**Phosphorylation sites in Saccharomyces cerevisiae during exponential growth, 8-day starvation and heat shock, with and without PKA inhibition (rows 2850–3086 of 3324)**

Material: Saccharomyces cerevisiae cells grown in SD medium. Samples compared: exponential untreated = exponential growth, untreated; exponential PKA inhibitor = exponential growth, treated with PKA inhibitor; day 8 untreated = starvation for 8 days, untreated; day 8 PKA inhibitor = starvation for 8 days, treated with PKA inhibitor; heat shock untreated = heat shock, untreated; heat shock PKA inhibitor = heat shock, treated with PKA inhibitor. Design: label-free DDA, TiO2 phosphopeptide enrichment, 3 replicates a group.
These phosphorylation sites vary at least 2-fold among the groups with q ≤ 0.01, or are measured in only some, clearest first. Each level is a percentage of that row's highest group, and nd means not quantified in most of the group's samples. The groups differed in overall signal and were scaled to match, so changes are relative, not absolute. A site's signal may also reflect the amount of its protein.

Symbol	Site	Accession	Name	exponential untreated	exponential PKA inhibitor	day 8 untreated	day 8 PKA inhibitor	heat shock untreated	heat shock PKA inhibitor
RNR4	S332	P49723	Ribonucleoside-diphosphate reductase small chain 2	nd	nd	34	100	nd	nd
UIP4	T127	Q08926	ULP1-interacting protein 4	nd	nd	100	25	nd	nd
MKK1	S192	P32490	MAP kinase kinase MKK1/SSP32	45	56	99	nd	88	100
TCB3	S97	Q03640	Tricalbin-3	38	36	nd	100	73	53
MNR2	S461	P35724	Manganese resistance protein MNR2	69	50	nd	nd	44	100
BUD14	S655	P27637	Bud site selection protein 14	100	nd	49	nd	35	nd
RPS3	T231	P05750	Small ribosomal subunit protein uS3	58	55	100	nd	65	39
SRL3	S212	P36167	Protein SRL3	100	38	nd	nd	nd	nd
IKS1	S295	P47042	Probable serine/threonine-protein kinase IKS1	nd	nd	41	100	nd	nd
STB6	S514	P36085	Protein STB6	36	42	100	36	86	59
KIN1	T55	P13185	Serine/threonine protein kinase KIN1	nd	38	98	88	67	100
BUD27	S761	P43573	Bud site selection protein 27	nd	nd	68	41	55	100
PAR32	T253	Q12515	Protein PAR32	77	100	nd	51	nd	32
RHO5	T232	P53879	GTP-binding protein RHO5	100	96	nd	nd	45	43
YKT6	S178	P36015	Synaptobrevin homolog YKT6	100	78	nd	27	53	36
ERG6	S378	P25087	Sterol 24-C-methyltransferase ERG6	100	36	nd	nd	nd	nd
DAK1	S5	P54838	Dihydroxyacetone kinase 1	68	36	100	95	43	74
PIN4	S655	P34217	RNA-binding protein PIN4	58	100	40	58	57	45
VID27	S207	P40157	Vacuolar import and degradation protein 27	44	48	nd	nd	100	85
XRS2	S553	P33301	DNA repair protein XRS2	nd	nd	37	100	nd	nd
YMR102C	S715	Q03177	WD repeat-containing protein YMR102C	47	88	nd	30	100	65
CDC48	S12	P25694	Cell division control protein 48	nd	nd	52	100	nd	nd
SEC9	S273	P40357	Protein transport protein SEC9	39	100	nd	41	75	nd
CNM67	S72	P53865	Chaotic nuclear migration protein 67	100	65	nd	nd	nd	39
RPL12B	S38	P0CX54	Large ribosomal subunit protein uL11B	100	nd	nd	nd	nd	36
SWI4	S806	P25302	Regulatory protein SWI4	100	58	nd	nd	41	40
RHO4	S276	Q00246	GTP-binding protein RHO4	nd	37	nd	34	46	100
JJJ1	T504	P53863	J protein JJJ1	75	78	nd	37	100	63
YTA6	S255	P40328	Probable 26S proteasome subunit YTA6	100	50	nd	33	43	59
RTT106	S411	P40161	Histone chaperone RTT106	nd	35	nd	nd	100	75
KIN2	S615	P13186	Serine/threonine-protein kinase KIN2	97	79	nd	nd	100	46
NTE1	S632	Q04958	Lysophospholipase NTE1	94	100	nd	46	nd	nd
TPO4	S44	Q12256	Polyamine transporter 4	nd	nd	nd	nd	100	22
YEF3	T449	P16521	Elongation factor 3A	nd	nd	nd	nd	100	41
TDH3	T151	P00359	Glyceraldehyde-3-phosphate dehydrogenase 3	47	43	100	nd	33	nd
TSL1	T219	P38427	Trehalose synthase complex regulatory subunit TSL1	nd	nd	31	100	nd	nd
SEC7	T76	P11075	ADP-ribosylation factor guanine nucleotide-exchange factor SEC7	nd	nd	nd	100	nd	40
NBP2	S102	Q12163	NAP1-binding protein 2	31	71	nd	nd	100	51
NSR1	S344	P27476	Nuclear localization sequence-binding protein	nd	32	nd	nd	78	100
FAR11	T520	P53917	Factor arrest protein 11	nd	nd	100	36	44	23
SMY2	S88	P32909	Protein SMY2	100	43	nd	nd	nd	nd
NUT1	S1014	P53114	Mediator of RNA polymerase II transcription subunit 5	nd	nd	47	100	nd	nd
ZRG8	S163	P40021	Zinc-regulated protein 8	nd	38	nd	nd	60	100
STE2	S315	D6VTK4	Pheromone alpha factor receptor	100	nd	nd	nd	nd	33
RSN1	S951	Q03516	Uncharacterized protein RSN1	35	23	nd	nd	58	100
GPM1	S185	P00950	Phosphoglycerate mutase 1	nd	nd	47	100	nd	nd
CBK1	S63	P53894	Serine/threonine-protein kinase CBK1	73	51	100	40	91	82
SEG2	S187	P34250	Eisosome protein SEG2	39	100	nd	nd	57	77
ORC6	T114 and/or S116	P38826	Origin recognition complex subunit 6	74	41	nd	nd	100	40
PKH2	T74	Q12236	Serine/threonine-protein kinase PKH2	90	47	nd	100	nd	nd
CCC1	S71	P47818	Protein CCC1	99	100	71	45	94	65
DHH1	T10	P39517	ATP-dependent RNA helicase DHH1	39	nd	100	60	nd	nd
MNR2	S472	P35724	Manganese resistance protein MNR2	41	51	nd	50	40	100
CYC8	S741	P14922	General transcriptional corepressor CYC8	99	81	nd	49	56	100
INN1	S372	P53901	Ingression protein 1	100	81	nd	nd	31	49
HLR1	S375 and/or S378	Q04429	Protein HLR1	91	nd	nd	nd	100	38
IRA2	S437	P19158	Inhibitory regulator protein IRA2	nd	nd	100	38	nd	nd
BUD14	S376 and/or S378	P27637	Bud site selection protein 14	nd	100	nd	27	60	45
HSF1	T97	P10961	Heat shock transcription factor	nd	nd	100	58	nd	nd
GTS1	S218	P40956	Protein GTS1	nd	100	nd	nd	56	38
IVY1	S56	Q04934	Protein IVY1	nd	nd	nd	100	36	28
CEG1	S458	Q01159	mRNA-capping enzyme subunit alpha	42	42	nd	nd	100	73
FAB1	S1941	P34756	1-phosphatidylinositol 3-phosphate 5-kinase FAB1	40	78	nd	nd	100	68
NUP60	S10	P39705	Nucleoporin NUP60	100	36	nd	nd	36	41
VTC2	S182	P43585	Vacuolar transporter chaperone complex subunit 2	100	84	nd	nd	29	24
VPS54	S72	Q12071	Vacuolar protein sorting-associated protein 54	38	100	nd	nd	35	37
FUN30	T455	P31380	ATP-dependent helicase FUN30	nd	100	30	nd	nd	nd
YHR138C	S41	P38841	Uncharacterized protein YHR138C	nd	nd	37	100	nd	nd
SFK1	S101	P35735	Protein SFK1	nd	nd	100	40	53	nd
GAC1	S400	P28006	Serine/threonine-protein phosphatase 1 regulatory subunit GAC1	nd	nd	100	36	nd	nd
UPC2	S585	Q12151	Sterol uptake control protein 2	100	63	nd	nd	nd	36
RTS3	T147	P53289	Protein phosphatase type 2A regulatory subunit RTS3	nd	41	nd	nd	nd	100
SKT5	S133	P34226	Chitin synthase regulator SKT5	100	93	nd	nd	50	36
SSN2	S370	P38931	Mediator of RNA polymerase II transcription subunit 13	nd	31	nd	69	49	100
LSB5	S193	P25369	LAS seventeen-binding protein 5	nd	nd	48	100	nd	nd
BUD22	S285	Q04347	Bud site selection protein 22	90	85	52	39	100	73
MUK1	S523	Q02866	Protein MUK1	75	100	61	55	80	41
DPH5	S172	P32469	Diphthine methyl ester synthase	nd	nd	100	44	nd	nd
YPL247C	S47	Q12523	WD repeat-containing protein YPL247C	45	100	48	40	41	62
SWH1	S394	P35845	Oxysterol-binding protein homolog 1	nd	nd	38	100	nd	nd
YEH2	S73 and/or S76	Q07950	Sterol esterase 2	31	52	nd	nd	60	100
GAL11	S789	P19659	Mediator of RNA polymerase II transcription subunit 15	51	37	76	nd	100	23
KAR3	S66	P17119	Kinesin-like protein KAR3	100	50	nd	nd	nd	nd
PCL6	S22	P40038	PHO85 cyclin-6	96	100	nd	48	nd	42
PPZ2	S362	P33329	Serine/threonine-protein phosphatase PP-Z2	86	53	nd	41	41	100
PAT1	S78	P25644	Deadenylation-dependent mRNA-decapping factor PAT1	53	100	42	49	53	54
STU2	S815	P46675	Protein STU2	68	71	98	45	100	57
YDL199C	S83	Q12407	Putative metabolite transport protein YDL199C	nd	nd	100	41	nd	nd
QDR3	T425	P38227	Quinidine resistance protein 3	28	nd	nd	nd	100	49
ALR1	S349	Q08269	Magnesium transporter ALR1	100	44	nd	nd	nd	nd
YCK2	S455	P23292	Casein kinase I homolog 2	49	63	100	65	65	44
EFR3	S570	Q03653	Protein EFR3	54	61	nd	nd	62	100
NVJ1	S298	P38881	Nucleus-vacuole junction protein 1	100	nd	nd	41	nd	nd
CAP2	S267	P13517	F-actin-capping protein subunit beta	nd	nd	100	55	nd	nd
ENO1	S37	P00924	Enolase 1	nd	nd	100	39	nd	nd
SSK1	S186	Q07084	Osmolarity two-component system protein SSK1	80	100	nd	41	nd	66
ESF2	S47 and/or S51	P53743	Pre-rRNA-processing protein ESF2	51	nd	nd	nd	100	45
JIP4	S360	Q03361	Uncharacterized protein JIP4	45	46	100	64	57	43
CDC10	S311	P25342	Cell division control protein 10	100	46	nd	41	74	95
AVT4	S48	P50944	Vacuolar amino acid transporter 4	100	46	nd	nd	67	40
NUP159	T406	P40477	Nucleoporin NUP159	80	100	nd	nd	47	44
TY1B-PL	S1081	Q12414	Transposon Ty1-PL Gag-Pol polyprotein	100	85	nd	nd	55	34
RPG1	S691	P38249	Eukaryotic translation initiation factor 3 subunit A	nd	nd	100	44	nd	nd
FPS1	S16 and/or T19 and/or S22	P23900	Glycerol uptake/efflux facilitator protein	35	82	nd	nd	80	100
SCS2	S153	P40075	Vesicle-associated membrane protein-associated protein SCS2	nd	nd	nd	nd	100	47
LYS20	T396	P48570	Homocitrate synthase, cytosolic isozyme	49	46	100	58	67	50
RSC30	S152	P38781	Chromatin structure-remodeling complex protein RSC30	72	100	42	67	60	90
SEC16	S765	P48415	COPII coat assembly protein SEC16	46	100	nd	nd	54	36
TY1B-ML1	S36	Q04711	Transposon Ty1-ML1 Gag-Pol polyprotein	nd	100	41	nd	47	nd
AKL1	S950	P38080	Serine/threonine-protein kinase AKL1	nd	nd	65	100	nd	nd
VHS2	S325	P40463	Protein VHS2	nd	nd	44	100	nd	nd
MRF1	S137 and/or S138	P30775	Peptide chain release factor 1, mitochondrial	85	78	nd	46	100	72
SSA3	S555	P09435	Heat shock protein SSA3	nd	nd	44	100	nd	nd
VTC5	S321	P38966	Vacuole transporter chaperone complex subunit 5	67	64	nd	nd	55	100
DDC1	T433	Q08949	DNA damage checkpoint protein 1	nd	nd	51	nd	100	43
COG3	S515	P40094	Conserved oligomeric Golgi complex subunit 3	84	55	34	nd	100	78
SSD1	S267	P24276	Protein SSD1	47	47	77	100	68	45
HPC2	S265	Q01448	Histone promoter control protein 2	nd	100	nd	nd	41	77
MIG1	T280	P27705	Regulatory protein MIG1	nd	20	99	100	38	nd
CLA4	S445	P48562	Serine/threonine-protein kinase CLA4	100	84	nd	25	57	73
STI1	S248	P15705	Heat shock protein STI1	nd	nd	58	100	nd	nd
TFB6	S109	Q08816	General transcription and DNA repair factor IIH subunit TFB6	44	44	100	47	nd	nd
MKS1	S558	P34072	Negative regulator of RAS-cAMP pathway	nd	44	nd	nd	100	89
YCG1	S198	Q06680	Condensin complex subunit 3	100	nd	40	92	nd	nd
PAM1	S471	P37304	Protein PAM1	100	48	nd	nd	78	57
SRP101	S238	P32916	Signal recognition particle receptor subunit alpha homolog	nd	83	76	26	33	100
BUD3	S786	P25558	Bud site selection protein 3	100	83	nd	nd	97	41
KCS1	S537	Q12494	Inositol hexakisphosphate kinase 1	50	nd	100	53	45	45
PAL1	S152	Q05518	Protein PAL1	62	99	nd	nd	100	36
PWP1	S62	P21304	Periodic tryptophan protein 1	nd	nd	100	37	29	47
BUD14	S507	P27637	Bud site selection protein 14	50	78	nd	nd	100	77
YGL185C	S366	P53100	Putative 2-hydroxyacid dehydrogenase YGL185C	nd	nd	63	100	nd	nd
KRE6	S164	P32486	Beta-glucan synthesis-associated protein KRE6	71	34	nd	nd	100	67
SYG1	S44	P40528	Protein SYG1	29	36	nd	nd	nd	100
ACF4	S74	P47129	Assembly-complementing factor 4	100	42	nd	nd	32	37
SKG3	S25	Q06315	Protein SKG3	22	25	nd	100	54	23
BUD4	S96	P47136	Bud site selection protein 4	78	42	nd	nd	100	46
SIS2	S155	P36024	Phosphopantothenoylcysteine decarboxylase subunit SIS2	nd	62	nd	50	65	100
FUN30	S6	P31380	ATP-dependent helicase FUN30	100	86	nd	nd	59	46
PTP2	S258	P29461	Tyrosine-protein phosphatase 2	57	51	88	100	46	45
USV1	T369	Q12132	Nutrient and stress factor 1	nd	46	nd	nd	nd	100
ACF4	S71	P47129	Assembly-complementing factor 4	100	58	43	nd	62	57
MCM4	S68	P30665	DNA replication licensing factor MCM4	nd	nd	nd	nd	44	100
YNL095C	S424	P53932	Uncharacterized transporter YNL095C	nd	nd	nd	nd	49	100
UBP3	T334	Q01477	Ubiquitin carboxyl-terminal hydrolase 3	47	100	nd	nd	nd	nd
HSP104	T87	P31539	Heat shock protein 104	nd	nd	100	43	nd	nd
UIP4	S189	Q08926	ULP1-interacting protein 4	nd	nd	46	100	nd	nd
GIN4	S673	Q12263	Serine/threonine-protein kinase GIN4	100	38	nd	nd	53	52
SPT5	S1043	P27692	Transcription elongation factor SPT5	nd	nd	nd	46	100	53
NUP60	T180	P39705	Nucleoporin NUP60	nd	90	100	38	nd	34
CCC1	S49	P47818	Protein CCC1	68	60	nd	nd	100	76
RPA43	S262	P46669	DNA-directed RNA polymerase I subunit RPA43	54	100	nd	nd	62	nd
POG1	T344	P40473	Transcriptional activator POG1	nd	nd	100	49	nd	nd
SEA4	S123	P38164	SEH-associated protein 4	nd	45	nd	100	47	58
RCR2	S194	Q03446	Protein RCR2	48	100	nd	nd	26	54
DED1	T330	P06634	ATP-dependent RNA helicase DED1	nd	nd	nd	nd	100	46
FBP26	S435	P32604	Fructose-2,6-bisphosphatase	nd	nd	100	61	nd	nd
SSN2	S375	P38931	Mediator of RNA polymerase II transcription subunit 13	100	59	37	57	nd	nd
DED1	S218	P06634	ATP-dependent RNA helicase DED1	nd	nd	nd	nd	100	47
RGT1	S1130	P32862	Glucose transport transcription regulator RGT1	100	91	47	nd	61	29
PTK2	T730	P47116	Serine/threonine-protein kinase PTK2/STK2	65	93	48	100	53	51
UBC6	T178	P33296	Ubiquitin-conjugating enzyme E2 6	82	100	nd	nd	85	47
ECM3	T389 and/or S395	Q99252	Protein ECM3	nd	51	nd	nd	70	100
PSK1	T236	P31374	Serine/threonine-protein kinase PSK1	nd	nd	100	37	nd	nd
VHS2	S76	P40463	Protein VHS2	37	nd	65	nd	100	nd
NBA1	S194	Q08229	Protein NBA1	100	49	nd	nd	49	41
COG8	T477	Q04632	Conserved oligomeric Golgi complex subunit 8	nd	nd	100	59	nd	nd
STI1	S245	P15705	Heat shock protein STI1	nd	nd	49	100	nd	nd
UTP8	S148	P53276	U3 small nucleolar RNA-associated protein 8	98	100	nd	nd	47	42
NUP159	S735	P40477	Nucleoporin NUP159	88	28	nd	nd	80	100
SRC1	S85	Q03707	Inner nuclear membrane protein SRC1	59	44	nd	nd	100	35
SMI1	T415 and/or T418	P32566	Cell wall assembly regulator SMI1	80	100	nd	nd	56	49
SYG1	S179	P40528	Protein SYG1	61	97	nd	nd	100	60
STE20	S206	Q03497	Serine/threonine-protein kinase STE20	nd	nd	nd	28	53	100
YLR152C	S273	P54072	Uncharacterized transporter YLR152C	43	100	nd	nd	39	41
HAL5	S68	P38970	Serine/threonine-protein kinase HAL5	51	59	nd	26	76	100
NUP60	S473	P39705	Nucleoporin NUP60	100	44	nd	nd	98	42
MLP2	S1512	P40457	Protein MLP2	68	45	nd	nd	nd	100
PSK1	S247	P31374	Serine/threonine-protein kinase PSK1	nd	nd	100	36	nd	nd
PIG2	T166	P40187	GSY2-interacting protein PIG2	nd	nd	100	69	nd	nd
HAL5	S72	P38970	Serine/threonine-protein kinase HAL5	51	59	nd	26	76	100
YJL016W	S514	P47072	Uncharacterized protein YJL016W	34	nd	nd	nd	83	100
SLX8	S50	P40072	E3 ubiquitin-protein ligase complex SLX5-SLX8 subunit SLX8	nd	nd	100	45	nd	nd
MOT1	S677	P32333	TATA-binding protein-associated factor MOT1	53	nd	100	nd	nd	nd
HSP26	T139	P15992	Heat shock protein 26	nd	nd	63	100	nd	nd
ORC2	S16 and/or S20	P32833	Origin recognition complex subunit 2	47	nd	nd	nd	100	nd
CST6	T559	P40535	ATF/CREB activator 2	38	54	35	nd	100	71
PXL1	S53	P36166	Paxillin-like protein 1	100	50	nd	nd	nd	nd
YTA6	S278	P40328	Probable 26S proteasome subunit YTA6	97	100	nd	nd	47	nd
HXT2	S32	P23585	High-affinity glucose transporter HXT2	43	35	nd	nd	100	39
ATG13	S554	Q06628	Autophagy-related protein 13	100	nd	nd	42	nd	91
BUD4	S119	P47136	Bud site selection protein 4	100	47	nd	nd	92	79
UBX7	S376	P38349	UBX domain-containing protein 7	46	100	nd	nd	69	58
NUP60	S162	P39705	Nucleoporin NUP60	40	100	nd	nd	44	60
HSP104	S306	P31539	Heat shock protein 104	nd	nd	100	66	nd	nd
GID8	S349	P40208	GID complex subunit 8	nd	nd	100	72	nd	nd
YLR152C	S270	P54072	Uncharacterized transporter YLR152C	43	100	nd	nd	39	43
UBX7	S388	P38349	UBX domain-containing protein 7	64	45	33	nd	100	36
FAR11	S81	P53917	Factor arrest protein 11	nd	51	100	87	nd	nd
ACF4	S78	P47129	Assembly-complementing factor 4	76	41	nd	nd	100	63
GNP1	S113	P48813	High-affinity glutamine permease	100	63	nd	nd	59	43
YLR352W	S665	Q06479	F-box protein YLR352W	nd	nd	100	43	nd	nd
RAD9	S56	P14737	DNA repair protein RAD9	100	83	nd	47	73	59
LEU1	S495	P07264	3-isopropylmalate dehydratase	74	50	nd	45	100	51
SEC16	S762	P48415	COPII coat assembly protein SEC16	49	81	nd	nd	29	100
MCM7	S838	P38132	DNA replication licensing factor MCM7	100	76	nd	nd	86	50
SLA2	S555	P33338	Protein SLA2	41	45	100	88	nd	65
VTC3	S274	Q02725	Vacuolar transporter chaperone 3 complex subunit 3	39	54	nd	nd	96	100
BBC1	S565	P47068	Myosin tail region-interacting protein MTI1	nd	nd	44	100	nd	nd
NUP2	S165	P32499	Nucleoporin NUP2	100	76	64	nd	75	41
RSA3	S2	Q05942	Ribosome assembly protein 3	nd	42	100	nd	nd	nd
YKL050C	S802	P35736	Uncharacterized protein YKL050C	nd	nd	42	100	nd	nd
FPK1	S426	P53739	Flippase kinase 1	100	44	nd	67	50	40
GAL83	S279	Q04739	SNF1 protein kinase subunit beta-3	nd	nd	100	42	nd	nd
RPI1	S398	P23250	Negative RAS protein regulator protein	nd	100	nd	nd	nd	36
IML1	S737	P47170	Vacuolar membrane-associated protein IML1	nd	nd	66	100	nd	nd
APL5	S929	Q08951	AP-3 complex subunit delta	nd	nd	47	100	nd	nd
GAT1	S418	P43574	Transcriptional regulatory protein GAT1	50	68	50	100	36	nd
HBT1	S688	Q07653	Protein HBT1	nd	nd	100	47	nd	39
PFF1	S608	P38244	Vacuolar membrane protease	100	67	nd	nd	65	40
RTK1	S345	Q12100	Probable serine/threonine-protein kinase RTK1	nd	nd	51	100	nd	nd
PMD1	S992	P32634	Negative regulator of sporulation PMD1	100	nd	47	nd	65	nd
SWI5	S664	P08153	Transcriptional factor SWI5	68	50	nd	nd	100	nd
CST6	S309	P40535	ATF/CREB activator 2	47	100	nd	nd	nd	nd
MLF3	S179	P32047	Protein MLF3	60	100	nd	nd	53	38
RTS3	S238	P53289	Protein phosphatase type 2A regulatory subunit RTS3	nd	nd	nd	100	60	36
BCY1	S145	P07278	cAMP-dependent protein kinase regulatory subunit	nd	nd	56	45	100	nd
DRE2	S283	P36152	Fe-S cluster assembly protein DRE2	100	64	nd	nd	51	nd
HXT2	T29	P23585	High-affinity glucose transporter HXT2	34	38	nd	nd	100	84
PEX30	S420	Q06169	Peroxisomal membrane protein PEX30	100	92	nd	53	58	78
BDP1	T26	P46678	Transcription factor TFIIIB component B''	nd	nd	100	48	nd	nd
YDL129W	S185	Q07555	Uncharacterized protein YDL129W	nd	nd	68	100	nd	nd
YNL247W	S326	P53852	Cysteine--tRNA ligase	29	nd	97	100	nd	nd
NTH1	S60	P32356	Cytosolic neutral trehalase	67	25	nd	100	39	nd
YHR127W	S96	P38833	Uncharacterized protein YHR127W	50	48	nd	100	87	78
KAP120	S454	Q02932	Importin beta-like protein KAP120	nd	nd	51	100	nd	nd
PKC1	T747	P24583	Protein kinase C-like 1	nd	nd	100	55	nd	nd